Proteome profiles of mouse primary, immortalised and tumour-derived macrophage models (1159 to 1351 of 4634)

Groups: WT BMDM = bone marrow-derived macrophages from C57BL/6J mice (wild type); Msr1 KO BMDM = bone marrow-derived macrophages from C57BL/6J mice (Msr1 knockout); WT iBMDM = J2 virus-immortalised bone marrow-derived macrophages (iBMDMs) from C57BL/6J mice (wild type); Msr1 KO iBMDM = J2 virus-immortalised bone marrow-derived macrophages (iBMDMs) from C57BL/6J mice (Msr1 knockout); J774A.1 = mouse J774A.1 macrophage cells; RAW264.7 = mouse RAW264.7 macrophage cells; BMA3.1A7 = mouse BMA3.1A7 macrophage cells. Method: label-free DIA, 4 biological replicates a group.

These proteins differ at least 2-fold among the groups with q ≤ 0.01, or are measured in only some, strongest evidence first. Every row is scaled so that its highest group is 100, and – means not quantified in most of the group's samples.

gene	protein	WT BMDM	Msr1 KO BMDM	WT iBMDM	Msr1 KO iBMDM	J774A.1	RAW264.7	BMA3.1A7
Endod1	Endonuclease domain-containing 1 protein	96	100	–	–	48	44	16
Slc3a2	Amino acid transporter heavy chain SLC3A2	71	100	24	35	90	34	34
Crk	Adapter molecule crk	100	96	41	23	36	45	50
Tmsb4x	Thymosin beta-4	60	48	20	6	100	22	16
Cryz	Quinone oxidoreductase	27	26	72	39	25	100	19
Tars2	Threonine--tRNA ligase, mitochondrial	24	22	100	62	45	89	79
Thoc6	THO complex subunit 6 homolog	13	18	68	89	100	55	49
Mrps15	Small ribosomal subunit protein uS15m	28	28	92	100	85	79	50
Celf1	CUGBP Elav-like family member 1	26	27	100	68	61	40	85
Cttnbp2nl	CTTNBP2 N-terminal-like protein	90	100	36	22	50	72	46
Mtmr6	Phosphatidylinositol-3,5-bisphosphate 3-phosphatase MTMR6	95	100	19	19	23	42	16
Mfge8	Lactadherin	26	35	6	32	40	23	100
Rbbp9	Serine hydrolase RBBP9	91	100	84	10	–	57	28
Mocs3	Adenylyltransferase and sulfurtransferase MOCS3	11	11	53	38	56	47	100
Wls	Protein wntless homolog	–	–	14	23	100	13	17
Wdr1	WD repeat-containing protein 1	95	100	32	37	46	40	28
Ankzf1	tRNA endonuclease ANKZF1	21	27	50	24	28	53	100
Timm29	Mitochondrial import inner membrane translocase subunit Tim29	25	21	100	90	48	71	41
Gga1	ADP-ribosylation factor-binding protein GGA1	100	87	33	26	40	59	33
Xrn2	5'-3' exoribonuclease 2	29	30	72	55	100	64	49
Ilkap	Integrin-linked kinase-associated serine/threonine phosphatase 2C	29	25	53	43	36	58	100
Nudt5	ADP-sugar pyrophosphatase	28	34	100	87	39	76	80
Sirt2	NAD-dependent protein deacetylase sirtuin-2	100	88	38	28	14	29	15
Comt	Catechol O-methyltransferase	57	69	98	100	21	59	39
Tbl1x	F-box-like/WD repeat-containing protein TBL1X	–	9	49	28	100	49	54
Tollip	Toll-interacting protein	100	97	48	41	28	47	20
Uckl1	Uridine-cytidine kinase-like 1	88	100	36	18	21	60	30
Naxe	NAD(P)H-hydrate epimerase	100	98	54	25	30	64	36
Coq9	Ubiquinone biosynthesis protein COQ9, mitochondrial	17	18	100	79	27	74	37
Nol9	Polynucleotide 5'-hydroxyl-kinase NOL9	27	20	71	100	79	47	78
Glg1	Golgi apparatus protein 1	84	86	46	56	91	100	28
Specc1	Cytospin-B	96	100	24	32	38	49	41
Micu1	Calcium uptake protein 1, mitochondrial	62	58	32	35	69	100	10
Kiaa0513	Uncharacterized protein KIAA0513	77	100	19	18	25	97	–
Uap1l1	UDP-N-acetylhexosamine pyrophosphorylase-like protein 1	100	96	66	48	27	41	40
Atp6v1e1	V-type proton ATPase subunit E 1	100	84	51	38	28	32	28
Lonp1	Lon protease homolog, mitochondrial	22	24	62	50	52	100	68
Dnase2	Deoxyribonuclease-2-alpha	60	62	49	46	100	46	12
Slc39a11	Zinc transporter ZIP11	91	100	37	38	20	41	50
Nob1	RNA-binding protein NOB1	19	17	73	70	48	61	100
Uqcrc2	Cytochrome b-c1 complex subunit 2, mitochondrial	46	48	74	74	100	68	29
Aif1	Allograft inflammatory factor 1	36	17	–	–	100	–	–
Helz2	3'-5' exoribonuclease HELZ2	15	15	63	16	100	78	39
Aldh6a1	Methylmalonate-semialdehyde/malonate-semialdehyde dehydrogenase [acylating], mitochondrial	100	93	18	11	16	20	13
Mapk1	Mitogen-activated protein kinase 1	100	95	54	54	57	58	29
Eftud2	116 kDa U5 small nuclear ribonucleoprotein component	28	30	73	91	100	62	65
Card9	Caspase recruitment domain-containing protein 9	60	62	28	29	25	100	80
Ap3b2/Ap3b1	AP-3 complex subunit beta-2	100	81	24	18	13	21	26
Ivns1abp	Influenza virus NS1A-binding protein homolog	–	–	11	100	14	20	36
Pde2a	cGMP-dependent 3',5'-cyclic phosphodiesterase	–	–	–	–	13	100	22
Mtrex	Exosome RNA helicase MTR4	27	30	78	100	69	60	76
Mrpl20	Large ribosomal subunit protein bL20m	11	11	64	100	59	45	16
Cap1	Adenylyl cyclase-associated protein 1	85	79	28	33	100	57	35
Ebna1bp2	Probable rRNA-processing protein EBP2	24	24	76	82	98	62	100
Pcna	Proliferating cell nuclear antigen	27	31	88	65	100	65	49
Cnpy4	Protein canopy homolog 4	94	100	41	18	68	37	31
Sp100	Nuclear autoantigen Sp-100	100	60	14	–	92	77	32
Tmf1	TATA element modulatory factor	76	100	27	46	95	17	52
Pts	6-pyruvoyl tetrahydrobiopterin synthase	100	76	53	52	12	72	64
Dhrs3	Short-chain dehydrogenase/reductase 3	85	89	16	64	100	41	–
Rpa1	Replication protein A 70 kDa DNA-binding subunit	19	29	70	91	100	69	77
Ubqln1	Ubiquilin-1	100	84	23	28	9	18	32
Prpf38a	Pre-mRNA-splicing factor 38A	23	14	72	62	70	65	100
Spg21	Maspardin	86	100	44	38	24	30	55
Cmss1	Protein CMSS1	–	11	97	100	36	66	94
Psmg1	Proteasome assembly chaperone 1	18	23	95	100	36	60	67
Tnfrsf1b	Tumor necrosis factor receptor superfamily member 1B	100	77	19	12	13	–	–
Nif3l1	NIF3-like protein 1	32	27	92	100	61	65	66
Naa25	N-alpha-acetyltransferase 25, NatB auxiliary subunit	21	38	82	80	45	80	100
Polr1a	DNA-directed RNA polymerase I subunit RPA1	20	26	68	100	73	47	72
Sqor	Sulfide:quinone oxidoreductase, mitochondrial	100	92	48	28	98	17	25
Abi2/Abi1	Abl interactor 2	100	90	17	16	50	41	27
Ube2d3	Ubiquitin-conjugating enzyme E2 D3	89	100	29	28	28	26	79
Add3	Gamma-adducin	100	95	30	–	18	91	45
Rars2	Probable arginine--tRNA ligase, mitochondrial	20	24	100	88	50	48	30
Hypk	Huntingtin-interacting protein K	74	54	65	14	23	24	100
Rars1	Arginine--tRNA ligase, cytoplasmic	31	33	85	79	60	71	100
Arap1	Arf-GAP with Rho-GAP domain, ANK repeat and PH domain-containing protein 1	88	84	32	25	47	100	25
Chaf1a	Chromatin assembly factor 1 subunit A	14	18	45	66	100	47	77
Mrps2	Small ribosomal subunit protein uS2m	23	28	82	100	83	61	75
Pdk1	[Pyruvate dehydrogenase (acetyl-transferring)] kinase isozyme 1, mitochondrial	31	26	100	66	15	44	28
Adam9	Disintegrin and metalloproteinase domain-containing protein 9	45	60	14	17	100	47	18
Dctn3	Dynactin subunit 3	100	66	12	12	15	17	43
Pebp1	Phosphatidylethanolamine-binding protein 1	58	61	100	65	26	95	73
Rala	Ras-related protein Ral-A	59	56	45	26	69	100	17
Mef2c	Myocyte-specific enhancer factor 2C	11	10	4	5	21	23	100
C1galt1	Glycoprotein-N-acetylgalactosamine 3-beta-galactosyltransferase 1	24	30	13	19	100	18	–
Fbxo22	F-box only protein 22	–	–	100	83	24	30	16
Tmem245	Transmembrane protein 245	89	100	17	31	15	24	32
Serpinb8	Serpin B8	11	–	14	14	15	100	–
Psme1	Proteasome activator complex subunit 1	100	77	63	26	41	47	75
Rps15a	Small ribosomal subunit protein uS8	28	32	78	100	85	71	71
Larp4	La-related protein 4	22	24	49	75	62	41	100
Pmpcb	Mitochondrial-processing peptidase subunit beta	26	31	83	100	53	64	37
Plin3	Perilipin-3	100	100	32	32	33	23	65
Snrnp40	U5 small nuclear ribonucleoprotein 40 kDa protein	22	28	69	84	100	50	47
Tyk2	Non-receptor tyrosine-protein kinase TYK2	99	100	17	15	37	59	19
Snap29	Synaptosomal-associated protein 29	97	81	85	50	16	100	54
Phax	Phosphorylated adapter RNA export protein	19	23	91	100	58	73	91
Fhl3	Four and a half LIM domains protein 3	62	58	33	23	69	100	46
Rbis	Ribosomal biogenesis factor	10	21	50	100	100	93	40
Cbx3	Chromobox protein homolog 3	31	31	76	76	100	56	66
Krr1	KRR1 small subunit processome component homolog	20	23	71	82	62	44	100
Nup37	Nucleoporin Nup37	27	16	86	100	91	63	67
Xab2	Pre-mRNA-splicing factor SYF1	29	31	63	72	100	53	64
Ptges3	Prostaglandin E synthase 3	28	32	98	100	61	97	57
Hs1bp3	HCLS1-binding protein 3	98	100	44	32	19	27	39
Mcm4	DNA replication licensing factor MCM4	24	32	50	59	100	54	86
Gramd1b	Protein Aster-B	47	100	10	14	17	38	–
Gnpda1	Glucosamine-6-phosphate deaminase 1	100	95	73	41	24	29	20
Commd6	COMM domain-containing protein 6	100	92	33	15	–	21	52
Hsp90ab1	Heat shock protein HSP 90-beta	31	36	47	58	56	46	100
Dhx9	ATP-dependent RNA helicase A	32	33	64	85	100	56	63
Tbrg4	FAST kinase domain-containing protein 4	24	30	73	96	100	74	64
Klc4	Kinesin light chain 4	100	98	55	16	30	70	20
Hmgb2	High mobility group protein B2	40	39	42	30	55	72	100
Man2a1	Alpha-mannosidase 2	80	94	25	60	100	37	41
Fyn	Tyrosine-protein kinase Fyn	61	100	10	27	60	28	67
Hmgn2	Non-histone chromosomal protein HMG-17	93	100	39	6	30	–	92
Vars1	Valine--tRNA ligase	33	34	77	63	70	100	77
Stk26/Stk24	Serine/threonine-protein kinase 26	97	100	48	27	22	33	58
Inf2	Inverted formin-2	89	100	20	60	90	77	28
Nup155	Nuclear pore complex protein Nup155	27	28	59	81	100	54	61
Tecpr1	Tectonin beta-propeller repeat-containing protein 1	100	78	51	43	–	9	13
Prkrip1	PRKR-interacting protein 1	21	29	58	60	38	64	100
Tom1	Target of Myb1 membrane trafficking protein	96	100	44	36	31	24	26
Plrg1	Pleiotropic regulator 1	28	31	58	58	100	41	78
Polr2e	DNA-directed RNA polymerases I, II, and III subunit RPABC1	34	34	80	100	73	71	78
Ak2	Adenylate kinase 2, mitochondrial	32	29	96	100	91	68	72
Nbeal2	Neurobeachin-like protein 2	71	93	22	25	100	26	30
Abt1	Activator of basal transcription 1	20	–	87	100	87	57	71
Rps6ka4	Ribosomal protein S6 kinase alpha-4	95	100	19	28	34	70	64
Psd4	PH and SEC7 domain-containing protein 4	89	87	19	57	100	–	70
Clns1a	Methylosome subunit pICln	28	26	95	82	34	61	100
Rrp15	RRP15-like protein	16	19	44	54	66	46	100
Nup107	Nuclear pore complex protein Nup107	28	24	77	100	91	54	68
Arhgap17	Rho GTPase-activating protein 17	93	100	30	26	43	38	48
Cdk14	Cyclin-dependent kinase 14	100	90	20	12	33	61	43
Ephx1	Epoxide hydrolase 1	66	60	31	100	6	32	–
Gfpt1	Glutamine--fructose-6-phosphate aminotransferase [isomerizing] 1	27	28	50	50	28	88	100
Zcrb1	Zinc finger CCHC-type and RNA-binding motif-containing protein 1	–	11	45	50	100	48	80
Dpy30	Protein dpy-30 homolog	30	69	7	17	–	–	100
Trmt1l	tRNA (guanine(27)-N(2))-dimethyltransferase	23	23	58	100	95	51	54
Stx2	Syntaxin-2	93	100	34	30	11	81	15
Txnrd1	Thioredoxin reductase 1, cytoplasmic	90	100	24	35	36	32	39
FAM120A	Constitutive coactivator of PPAR-gamma-like protein 1	94	100	72	89	35	62	44
Fip1l1	Pre-mRNA 3'-end-processing factor FIP1	28	23	100	96	87	90	80
Pgm1	Phosphoglucomutase-1	41	40	99	73	25	100	58
M6pr	Cation-dependent mannose-6-phosphate receptor	49	48	31	42	100	44	30
Tmem65	Transmembrane protein 65	94	100	29	24	18	–	–
Gmpr	GMP reductase 1	28	32	69	100	51	77	17
Mtcl2	Microtubule cross-linking factor 2	80	100	50	13	65	40	49
Mia3	Transport and Golgi organization protein 1 homolog	55	52	26	33	100	43	64
Arrb1	Beta-arrestin-1	100	76	30	20	30	61	11
Ybx3	Y-box-binding protein 3	22	25	82	81	63	56	100
Lap3	Cytosol aminopeptidase	38	39	100	93	44	80	82
Rab5b	Ras-related protein Rab-5B	100	87	32	24	35	42	20
Exosc8	Exosome complex component RRP43	27	28	81	100	99	60	42
Cyp27a1	Sterol 26-hydroxylase, mitochondrial	–	–	100	27	44	17	–
Snrnp200	U5 small nuclear ribonucleoprotein 200 kDa helicase	29	34	69	85	100	52	79
Oxa1l	Mitochondrial inner membrane protein OXA1L	22	32	61	93	100	49	46
Was	Actin nucleation-promoting factor WAS	100	98	55	47	36	51	32
Actl6a	Actin-like protein 6A	27	30	51	36	100	52	42
Nop53	Ribosome biogenesis protein NOP53	23	25	38	85	100	56	84
Rnps1	RNA-binding protein with serine-rich domain 1	24	34	57	60	100	66	61
Kif20a	Kinesin-like protein KIF20A	–	–	45	100	96	13	50
Sf3a2	Splicing factor 3A subunit 2	21	25	59	71	100	62	51
Atp6v1c1	V-type proton ATPase subunit C 1	98	100	65	50	31	37	33
Gcsh	Glycine cleavage system H protein, mitochondrial	23	22	100	87	54	77	19
Snx30	Sorting nexin-30	100	99	65	43	22	57	35
Plek	Pleckstrin	58	58	100	75	54	63	20
Mrps34	Small ribosomal subunit protein mS34	32	32	87	100	90	82	71
Canx	Calnexin	99	100	58	84	98	94	31
Lrrfip2	Leucine-rich repeat flightless-interacting protein 2	100	95	38	29	26	48	62
Gnpnat1	Glucosamine 6-phosphate N-acetyltransferase	44	43	87	68	19	100	94
Pitrm1	Presequence protease, mitochondrial	30	28	100	84	39	34	57
Afg3l1	Mitochondrial inner membrane m-AAA protease component AFG3L1	37	19	92	99	100	81	62
Rpp30	Ribonuclease P protein subunit p30	18	21	100	77	73	50	54
Acot13	Acyl-coenzyme A thioesterase 13	30	16	82	100	30	45	–
Tyw1	S-adenosyl-L-methionine-dependent tRNA 4-demethylwyosine synthase TYW1	16	20	67	100	43	29	59
Tmem109	Voltage-gated monoatomic cation channel TMEM109	100	99	28	37	89	43	30
Fdps	Farnesyl pyrophosphate synthase	34	24	100	48	93	100	86
Pcyt2	Ethanolamine-phosphate cytidylyltransferase	18	30	39	55	66	83	100
Acp6	Lysophosphatidic acid phosphatase type 6	27	23	100	34	88	70	43
Ndufs2	NADH dehydrogenase [ubiquinone] iron-sulfur protein 2, mitochondrial	19	21	100	70	68	74	30
Ldlr	Low-density lipoprotein receptor	52	51	17	51	100	29	80
Abcd1	ATP-binding cassette sub-family D member 1	93	88	54	37	99	100	24
Micu2	Calcium uptake protein 2, mitochondrial	100	76	21	25	62	40	–
Rac2	Ras-related C3 botulinum toxin substrate 2	69	67	42	29	78	100	44
Cox7a2	Cytochrome c oxidase subunit 7A2, mitochondrial	100	74	13	6	9	–	58
Atp6v1d	V-type proton ATPase subunit D	100	99	75	60	27	47	28
Igfbp4	Insulin-like growth factor-binding protein 4	–	–	–	6	100	–	–
Mki67	Proliferation marker protein Ki-67	12	17	33	54	100	26	36